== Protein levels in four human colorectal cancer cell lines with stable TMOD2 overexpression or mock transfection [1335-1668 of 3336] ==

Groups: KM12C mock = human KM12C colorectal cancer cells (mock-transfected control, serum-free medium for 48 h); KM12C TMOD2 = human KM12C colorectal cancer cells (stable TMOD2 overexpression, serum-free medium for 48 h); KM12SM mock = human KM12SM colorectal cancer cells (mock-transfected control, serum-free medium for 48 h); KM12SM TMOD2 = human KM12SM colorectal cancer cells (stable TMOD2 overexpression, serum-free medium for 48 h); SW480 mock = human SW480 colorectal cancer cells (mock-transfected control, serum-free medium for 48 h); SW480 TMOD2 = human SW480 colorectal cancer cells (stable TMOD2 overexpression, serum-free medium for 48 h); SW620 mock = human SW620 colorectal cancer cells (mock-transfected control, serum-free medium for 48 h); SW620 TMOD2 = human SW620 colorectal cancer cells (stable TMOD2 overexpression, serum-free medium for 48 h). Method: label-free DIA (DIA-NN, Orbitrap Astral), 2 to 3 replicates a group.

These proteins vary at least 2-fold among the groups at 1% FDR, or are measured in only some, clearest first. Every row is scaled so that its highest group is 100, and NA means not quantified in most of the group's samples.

gene	KM12C mock	KM12C TMOD2	KM12SM mock	KM12SM TMOD2	SW480 mock	SW480 TMOD2	SW620 mock	SW620 TMOD2
PPTC7	100	72	60	75	18	22	43	25
FAM98C	95	100	68	74	21	33	50	44
SLX9	52	54	41	36	100	98	66	75
HIP1R	87	100	80	75	42	49	46	49
NAPB	20	33	15	17	46	100	28	17
ZBTB33	26	48	34	35	95	99	95	100
C1GALT1	65	71	100	81	17	32	36	43
KRT18	86	100	76	76	52	50	77	91
AURKA	36	64	55	28	100	99	57	71
CBL	34	33	44	44	78	100	77	84
ARG1	26	NA	100	26	20	31	17	NA
MAVS	48	82	54	32	72	100	93	83
CDC37	100	97	79	83	48	46	49	47
GNAI2	40	44	42	43	100	96	78	90
PGRMC1	60	100	35	67	75	69	68	50
GLO1	51	100	99	99	61	61	59	44
PALM2AKAP2	33	23	20	22	93	93	100	80
TRIM47	30	29	37	33	93	97	79	100
SPC24	23	30	39	33	100	98	64	57
UTP14A	50	54	48	37	81	100	59	71
MTSS2	20	13	31	22	15	20	49	100
B3GNT3	100	91	51	52	50	17	86	95
HMMR	39	46	56	57	95	100	38	49
PNP	61	66	100	87	55	49	52	62
POLG2	30	26	27	20	68	42	56	100
ALG13	37	46	17	33	81	100	66	60
MAD2L1	38	42	98	48	100	90	56	69
UBE2H	77	87	97	100	95	76	58	30
CLPTM1L	39	18	47	27	48	64	100	65
FAHD1	82	85	80	100	71	50	40	40
TERF2	37	31	40	53	49	42	100	90
CMAS	44	46	53	60	100	99	83	82
EEF2K	74	82	61	100	45	53	30	37
ISG20	93	100	34	26	68	39	17	28
MIA2	75	72	100	90	35	36	43	40
HADHA	100	84	73	84	67	74	49	50
EIF2B3	60	59	60	35	87	88	89	100
GINS4	21	43	50	32	87	100	35	62
DIAPH2	39	37	59	68	97	100	49	45
CORO2A	83	91	100	58	33	39	NA	NA
KIF1A	NA	NA	NA	NA	72	100	NA	14
IFIT3	20	100	NA	NA	11	NA	NA	10
CASP6	100	85	97	58	46	52	22	30
SGPL1	40	41	49	43	73	86	100	87
CAP1	90	74	100	75	56	54	53	48
SCAMP1	67	59	93	100	62	61	30	28
PANX1	8	NA	NA	NA	100	69	68	71
ANP32E	37	43	100	93	35	32	47	38
NT5C3A	55	65	63	41	54	53	100	84
PGLS	75	78	54	100	44	47	52	56
RBMX2	38	21	56	55	57	67	100	85
WIPF2	96	97	100	84	71	93	27	14
PLEKHA1	70	78	100	72	33	33	61	76
ORC4	34	40	58	57	100	93	63	67
LRPPRC	100	93	49	65	69	76	79	71
EIF2A	45	56	62	65	100	100	54	51
MYO1B	44	48	54	48	62	68	91	100
COMTD1	83	96	61	70	32	35	29	100
ROBO1	38	15	18	30	NA	NA	100	76
MPP1	NA	NA	NA	NA	77	100	22	NA
SNX7	100	86	99	77	8	NA	91	53
TSPYL2	31	56	69	90	99	100	64	28
FNTA	34	35	59	67	77	100	62	58
COMP	32	72	100	68	55	51	38	24
HS1BP3	84	100	79	80	72	77	41	40
LUM	26	79	100	68	41	31	38	22
SPATS2L	93	100	63	42	43	44	51	55
ERAL1	52	54	35	34	96	100	64	59
STRN3	63	62	100	87	41	38	55	52
PSMG2	40	46	48	51	100	86	54	58
FABP5	55	45	71	100	39	35	63	39
MSRA	31	21	70	71	27	30	74	100
PRDX1	56	78	100	64	67	60	53	49
KNOP1	48	28	47	26	57	53	100	78
DDX28	43	49	42	58	37	26	99	100
LRSAM1	95	99	87	100	38	40	37	44
TGFB1	100	77	43	52	29	34	28	20
NAB2	32	31	26	38	92	100	53	43
CEMIP	57	55	100	62	25	NA	56	41
LMAN2	100	81	75	86	50	49	60	46
NCAPG	37	39	54	47	100	92	60	72
SDSL	78	61	26	68	87	100	62	45
DLD	100	89	74	81	57	43	52	49
CERT1	92	100	86	100	49	45	40	45
EML4	100	96	74	80	75	92	58	47
CAD	56	56	49	51	100	98	69	72
PKP3	100	87	50	87	53	48	77	74
KTN1	94	85	94	100	50	54	58	60
FARSA	93	89	89	100	47	49	63	76
VMA21	37	16	20	35	57	40	64	100
PCK1	NA	NA	98	18	100	NA	23	9
ESD	74	71	52	100	31	26	39	37
HSDL2	100	84	78	90	63	46	48	55
FAM32A	60	62	24	45	64	53	77	100
COLGALT1	97	100	98	86	60	56	48	52
SLC35C1	77	100	43	86	28	23	82	56
MDK	23	12	23	18	93	100	32	53
CRAT	100	78	78	59	78	62	43	45
AFDN	14	19	23	25	87	82	100	58
MFSD10	92	100	64	35	53	42	63	72
FIG4	48	52	73	72	26	35	87	100
APOL2	60	100	32	25	28	33	42	32
NEK9	58	52	59	66	99	100	44	41
APMAP	94	100	87	84	64	62	50	51
PRRC2A	42	46	53	43	80	87	100	85
DDX56	41	62	42	47	100	93	50	64
MDN1	41	46	87	83	66	68	100	87
FMNL3	13	NA	NA	NA	100	97	57	56
MCRIP1	10	15	25	NA	86	46	100	76
LRBA	48	45	100	68	58	55	80	69
TMC4	99	100	74	51	NA	57	NA	10
FAH	89	86	27	50	60	100	41	49
ATP5ME	70	100	67	91	45	38	57	48
GBP1	70	100	81	46	66	37	21	NA
UBL5	77	100	28	34	72	59	89	91
TMPO	100	94	85	79	44	56	65	77
DIAPH3	36	33	60	55	99	100	42	48
DSC2	94	79	100	97	23	NA	15	23
PFDN1	35	92	63	59	84	96	100	85
PAFAH1B3	54	71	44	55	80	97	100	93
LNPEP	64	64	61	86	77	100	44	42
ATP5MK	96	100	83	70	41	45	50	67
IDE	50	51	59	73	68	79	100	94
CDK4	71	79	30	35	100	87	71	89
MBOAT7	100	86	91	99	92	74	43	38
ITPKA	28	21	25	21	96	100	50	50
THOC2	44	53	62	63	90	92	100	87
HMGN1	43	46	39	29	61	54	56	100
MSH3	45	46	35	45	100	94	96	97
CUL4B	51	49	56	55	100	95	70	71
WASHC4	39	40	40	41	100	99	91	74
SLIRP	100	93	48	62	69	65	76	68
SWAP70	44	51	56	87	100	92	50	63
SMARCA1	NA	NA	22	13	83	100	51	42
PDZD8	57	44	53	79	16	21	84	100
TMEM63A	69	62	100	86	59	53	27	26
PGM2	100	96	88	64	39	43	65	61
STAG2	45	50	80	74	66	79	83	100
DBNL	74	59	52	37	80	100	85	65
BUB1	36	42	38	34	96	100	80	81
SEC24B	100	96	71	64	46	44	40	34
ZC3H8	31	32	NA	17	69	100	29	49
APOD	70	23	20	NA	NA	NA	NA	100
HSPE1	86	100	90	89	71	57	52	46
ARL6IP5	97	83	84	100	41	49	50	48
PDE8B	96	78	80	100	NA	65	31	12
CHAMP1	44	42	48	50	64	71	100	87
HELLS	61	60	43	46	87	88	94	100
RAD51AP1	23	35	41	25	91	100	84	98
NOTUM	NA	NA	NA	NA	39	24	100	85
FLAD1	78	83	100	85	44	40	70	63
DST	75	59	58	75	35	29	100	92
CDCA3	NA	NA	33	NA	60	100	20	18
VAPA	47	57	58	43	99	100	78	70
BAG6	41	51	40	45	90	100	84	78
DEK	50	45	56	65	94	98	97	100
SPAG1	58	56	100	98	29	37	29	32
SERPINH1	100	81	47	66	95	88	73	77
GBF1	94	99	100	88	42	50	62	55
SVIL	56	46	76	100	32	35	83	62
ARF5	85	80	89	100	61	67	46	49
PCF11	38	40	33	43	98	100	89	87
GOSR1	99	100	94	94	40	41	57	44
NOP14	79	100	74	41	75	74	84	95
NMNAT1	100	85	44	39	46	34	41	42
GIPC1	85	84	100	94	66	72	41	51
GCLM	44	65	87	48	100	92	35	45
RPL36AL	100	74	66	62	47	38	49	49
MTRR	34	22	28	22	84	92	97	100
DPCD	54	48	79	100	28	32	40	29
CTNNA1	90	81	89	100	87	94	64	49
FASTKD5	59	53	48	40	100	95	90	98
SUCLG1	100	95	76	100	46	47	60	54
SMARCA5	47	57	100	57	70	83	54	78
GATD3	100	72	39	64	67	53	62	58
ACAD8	100	75	58	95	41	56	51	48
DDX19B	18	26	40	50	24	38	97	100
DCPS	94	74	71	100	43	37	40	61
SUPV3L1	67	68	100	91	45	49	87	88
VPS36	55	45	39	56	52	56	100	72
DTX2	77	66	52	100	47	17	33	34
HNF4A	100	89	59	89	NA	NA	63	21
LGALS3	48	100	32	43	41	25	66	48
CHMP1A	81	74	86	100	71	60	42	61
RAD21	34	50	85	72	79	82	100	93
CMTM4	100	58	79	92	32	28	43	37
SFXN2	60	52	78	100	31	29	43	45
EFL1	100	88	59	91	60	57	45	44
GOLGB1	100	88	78	88	47	48	55	52
PTS	35	35	21	34	100	94	44	60
INPP5K	29	23	18	31	100	91	50	45
MORC2	81	100	72	73	51	52	34	41
NUP62	34	67	61	72	91	93	100	61
ZNF512	NA	NA	NA	26	37	68	97	100
POGLUT2	24	25	25	22	48	50	80	100
ADO	79	54	71	78	39	48	100	78
SLBP	87	100	48	38	45	63	90	78
TMED2	86	95	92	100	45	43	59	52
FRYL	82	77	85	80	30	48	88	100
EPHB2	24	23	32	16	42	46	100	84
DDX60	36	100	28	23	27	34	39	13
NUDCD3	69	46	33	37	92	100	73	55
IMPA2	30	26	62	46	100	99	53	77
VPS13C	59	61	68	100	46	52	49	38
TTC39C	74	75	87	100	27	36	65	50
DOCK5	61	67	100	88	39	38	34	35
L2HGDH	77	78	85	100	45	49	49	56
SUN2	100	93	96	61	51	55	25	48
ABHD11	86	75	82	85	86	100	44	47
KIF5B	88	79	100	97	49	63	64	70
ERH	31	66	50	62	73	75	100	62
SLCO4A1	36	42	28	38	100	74	34	24
MMP15	100	79	52	20	45	27	28	43
HNRNPC	51	55	75	53	48	68	100	54
CDC23	42	40	56	50	100	89	88	84
PTPN1	45	53	56	56	100	96	58	60
WDR74	37	51	43	56	100	85	73	93
UGT8	100	92	81	66	56	44	26	36
ADPGK	90	100	31	29	53	51	46	46
IBTK	100	92	94	90	41	43	21	27
UAP1	47	51	44	50	90	100	36	39
FERMT2	NA	NA	NA	NA	76	100	39	35
PLIN3	43	46	63	51	72	68	85	100
THOC5	44	45	51	53	94	100	83	79
MTHFD2	52	55	45	45	92	100	62	65
ARFGAP1	57	64	51	30	84	70	100	71
GALNT6	91	65	36	74	84	100	36	37
NTMT1	45	61	59	34	100	74	31	57
HSD17B2	73	100	44	58	33	NA	NA	NA
MTCL1	33	32	41	47	38	38	100	90
SLC25A22	60	60	95	93	69	50	100	81
POFUT2	99	100	73	93	40	31	43	42
HADHB	100	80	71	83	64	70	47	52
CCND1	25	19	NA	NA	100	80	27	34
POTEJ	94	100	74	75	52	31	39	28
SDAD1	64	57	52	38	93	90	98	100
ISOC1	100	97	92	89	52	57	50	56
MINK1	97	98	100	72	48	33	27	47
GRB10	94	97	100	81	36	47	21	NA
RAD23A	39	57	63	48	80	75	100	64
GADD45GIP1	86	100	75	88	21	53	68	85
TSPAN15	52	75	65	58	11	19	82	100
CRNKL1	66	69	45	49	92	92	100	87
CYP27A1	NA	NA	NA	NA	83	100	25	46
IPO8	28	33	81	100	93	73	79	96
UBXN7	42	39	54	68	100	88	67	79
SORD	66	65	88	100	52	45	69	75
DAGLB	28	33	45	36	95	100	70	48
WWP2	35	39	45	44	36	36	75	100
NIBAN2	83	89	69	51	100	92	50	69
UBE2R2	51	62	62	36	51	44	100	77
PTK7	NA	NA	NA	NA	43	46	100	80
GNPDA1	98	83	100	86	92	91	47	51
MYBBP1A	53	58	60	56	100	92	68	49
CCDC97	46	54	53	30	92	100	56	64
DBT	87	82	99	100	44	42	54	54
NMT2	51	33	46	68	69	100	37	29
FBXW9	55	72	78	100	26	46	34	52
LAMA3	100	81	71	35	34	39	21	26
ADAM17	81	90	88	89	97	100	28	41
LTA4H	77	68	74	100	62	68	49	66
SEC14L2	64	48	38	26	98	100	53	66
NTPCR	100	90	81	83	39	43	36	49
ADI1	43	57	60	47	80	91	56	100
SEC23B	94	100	99	83	55	49	82	62
FBXO2	NA	NA	NA	NA	94	100	26	38
BICD2	56	45	38	30	100	67	64	63
CCZ1B/CCZ1	44	46	56	64	100	94	81	75
EML1	34	NA	55	46	41	36	87	100
FSAF1	86	100	62	45	48	59	34	56
DNAJC11	38	49	60	55	69	63	90	100
RNF149	51	59	23	37	100	76	69	70
WASHC5	42	42	48	51	92	100	81	74
MAP7	100	82	80	94	55	48	54	41
SEPSECS	100	99	73	37	32	30	62	39
MID1	40	32	31	40	41	43	100	96
KLC2	100	89	79	85	42	56	64	64
KCNAB2	45	40	44	55	41	25	85	100
FAHD2A	73	46	44	53	100	94	71	90
ARMC10	38	39	50	64	95	100	66	61
DCAKD	48	46	31	42	54	56	77	100
UBLCP1	62	58	69	100	55	54	44	43
FXR2	39	44	100	72	56	58	69	74
CSRP2	23	42	41	63	100	89	58	70
HEXIM1	43	58	68	38	100	87	100	80
PTPRJ	100	93	38	53	62	69	28	54
VMA22	39	59	20	23	84	100	36	32
NOSIP	55	65	41	47	100	94	64	73
THBS2	63	98	100	57	32	NA	NA	NA
MMP14	37	38	19	21	75	100	NA	NA
GBA1	81	74	100	69	47	50	51	50
REL	100	84	60	61	25	43	58	49
PLAA	45	50	100	69	72	77	91	61
PCYOX1L	100	60	59	64	21	42	36	21
TBXAS1	32	80	100	80	NA	NA	NA	NA
DDX42	57	54	46	62	57	57	100	92
ATE1	67	59	79	100	39	43	62	60
HSPBP1	62	65	58	46	100	97	69	72
ALG10	27	40	27	39	54	56	100	83
REXO2	47	52	68	95	95	100	50	71
FTO	48	40	61	61	82	82	94	100
CDKAL1	17	24	48	43	71	81	81	100
RDH10	49	38	46	53	30	21	91	100
PRAF2	80	81	100	29	59	64	83	73
ITPK1	89	83	100	88	60	47	43	51
CDC16	37	35	48	41	100	91	94	91
VCPIP1	41	35	60	56	87	85	100	77
TRIM56	38	37	45	47	97	100	56	49
NAXD	39	34	36	44	37	41	100	78
FXR1	70	72	100	79	98	70	39	48
SMS	58	53	50	48	58	51	100	99
KCTD14	NA	NA	12	15	20	28	69	100
FAM50A	68	60	58	42	99	100	61	77
EXOC4	46	41	72	66	86	100	80	88
C1GALT1C1	69	78	100	70	32	34	68	53
METTL2B/METTL2A	59	74	53	32	92	100	57	63
CNDP2	77	77	69	100	48	52	53	58
RALGAPA2	100	95	66	84	32	45	37	38
ABCG2	77	100	76	28	NA	NA	NA	NA
BCKDHB	83	73	64	100	38	43	32	40
SIRT6	69	54	76	100	92	61	NA	20
ZFAND6	84	55	100	53	24	22	32	36
CLUH	58	66	59	47	86	86	96	100
ESYT1	58	46	66	79	76	100	78	88
ORC6	25	31	35	30	62	60	78	100
SURF1	100	77	87	57	25	30	36	60
DPYSL3	NA	NA	NA	NA	18	20	100	85
WWOX	57	26	65	81	29	45	100	94
LENG9	87	73	83	90	100	73	31	48
PURB	62	52	67	76	100	93	59	39
CD9	42	31	62	49	100	99	50	32
LANCL1	65	64	44	71	78	100	60	72
CNBP	52	57	28	56	92	51	100	48
DIPK2A	100	93	81	84	51	52	NA	14